# Cell-surface glycoproteins of mouse M1 myeloid leukemia cells overexpressing MARCH1 or MARCH3

MARCH proteins are membrane-bound RING-CH E3 ubiquitin ligases that tag surface proteins for internalisation and degradation, and are known to lower MHC molecules and co-stimulatory receptors. Mouse M1 myeloid leukemia cells carrying a control vector or overexpressing MARCH1 or MARCH3 had their surface sialylated glycoproteins labelled with aminooxy-biotin and captured on streptavidin before label-free quantification.

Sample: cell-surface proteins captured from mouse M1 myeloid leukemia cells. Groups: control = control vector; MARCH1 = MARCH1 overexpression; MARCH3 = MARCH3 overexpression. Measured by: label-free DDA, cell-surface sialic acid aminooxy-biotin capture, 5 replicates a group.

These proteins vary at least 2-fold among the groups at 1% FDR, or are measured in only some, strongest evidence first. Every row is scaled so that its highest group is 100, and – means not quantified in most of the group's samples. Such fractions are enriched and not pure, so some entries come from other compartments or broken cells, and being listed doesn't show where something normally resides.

| gene | protein id | protein | control | MARCH1 | MARCH3 |
| --- | --- | --- | --- | --- | --- |
| Abcg2 | Q7TMS5 | Broad substrate specificity ATP-binding cassette transporter ABCG2 | 9 | 100 | 8 |
| Igf1r | Q60751 | Insulin-like growth factor 1 receptor | 100 | 51 | 25 |
| Csf1r | P09581 | Macrophage colony-stimulating factor 1 receptor | 24 | 65 | 100 |
| Gpr183 | Q3U6B2 | G-protein coupled receptor 183 | 60 | 20 | 100 |
| P2rx7 | Q9Z1M0 | P2X purinoceptor 7 | 32 | 72 | 100 |
| Scart2 | B3F5L5 | SCART2 splice variant B | 100 | 14 | – |
| Pecam1 | Q08481 | Platelet endothelial cell adhesion molecule | 100 | 33 | 94 |
| Plxnb2 | B2RXS4 | Plexin-B2 | 100 | 40 | 51 |
| Cd96 | Q3U0X8 | T-cell surface protein tactile | 81 | 37 | 100 |
| Slc7a7 | Q9Z1K8 | Y+L amino acid transporter 1 | 100 | 25 | 69 |
| Cd200r5 | Q8BTP3 | Cell surface glycoprotein CD200 receptor 5 | 20 | 100 | 32 |
| Itgax | Q9QXH4 | Integrin alpha-X | 100 | 39 | 36 |
| Cd2 | P08920 | T-cell surface antigen CD2 | 100 | 23 | 80 |
| Flrt3 | Q8BGT1 | Leucine-rich repeat transmembrane protein FLRT3 | 49 | 100 | 42 |
| Gpr84 | Q8CIM5 | G-protein coupled receptor 84 | 32 | 34 | 100 |
| Nrcam | Q810U4 | Neuronal cell adhesion molecule | 100 | 28 | 69 |
| Adgre1 | Q61549 | Adhesion G protein-coupled receptor E1 | 43 | 100 | 43 |
| Lgals3bp | Q07797 | Galectin-3-binding protein | 100 | 30 | 47 |
| Ptgs1 | P22437 | Prostaglandin G/H synthase 1 | 38 | 100 | 67 |
| Adgre5 | Q9Z0M6 | Adhesion G protein-coupled receptor E5 | 100 | – | 36 |
| Cr2 | P19070 | Complement receptor type 2 | 41 | 100 | 39 |
| Cd28 | P31041 | T-cell-specific surface glycoprotein CD28 | 100 | 37 | 83 |
| Tmem63a | Q91YT8 | Mechanosensitive cation channel TMEM63A | 43 | 100 | 73 |
| Ero1a | Q8R180 | ERO1-like protein alpha | 100 | 48 | 62 |
| Met | P16056 | Hepatocyte growth factor receptor | 43 | 61 | 100 |
| Itgb3 | O54890 | Integrin beta-3 | 50 | 75 | 100 |
| Cd93 | O89103 | Complement component C1q receptor | 32 | – | 100 |
| Ldlrad4 | Q8BWJ4 | Low-density lipoprotein receptor class A domain-containing protein 4 | 100 | 32 | 44 |
| Mgrg1 | W8W3Q1 | Mas-related G protein-coupled receptor g1 | 100 | 43 | 42 |
| Slc43a2 | Q8CGA3 | Large neutral amino acids transporter small subunit 4 | 100 | 49 | 84 |
| Epha7 | Q61772 | Ephrin type-A receptor 7 | 45 | 100 | 67 |
| P2ry13 | Q9D8I2 | P2Y purinoceptor 13 | 45 | 100 | 59 |
| Dkc1 | Q9ESX5 | H/ACA ribonucleoprotein complex subunit DKC1 | 100 | 48 | 79 |
| Procr | Q64695 | Endothelial protein C receptor | 41 | – | 100 |
| Sema4c | Q64151 | Semaphorin-4C | 50 | 100 | 41 |
| Pals2 | Q9JLB0 | Protein PALS2 | 47 | 100 | 79 |
| Havcr2 | Q8VIM0 | Hepatitis A virus cellular receptor 2 homolog | 100 | 44 | 91 |
| Ech1 | O35459 | Delta(3,5)-Delta(2,4)-dienoyl-CoA isomerase, mitochondrial | 100 | 47 | 72 |
| Clec12a | Q504P2 | C-type lectin domain family 12 member A | 100 | 47 | 75 |

Integrin alpha-X (CD11c) and the IGF-1 receptor are lower with both ligases than with the control vector. CD2 and CD28 drop mainly with MARCH1, while the CSF-1 receptor and P2X7 are highest with MARCH3. Each overexpressing population is a separately derived line, so some differences may reflect the line rather than the ligase.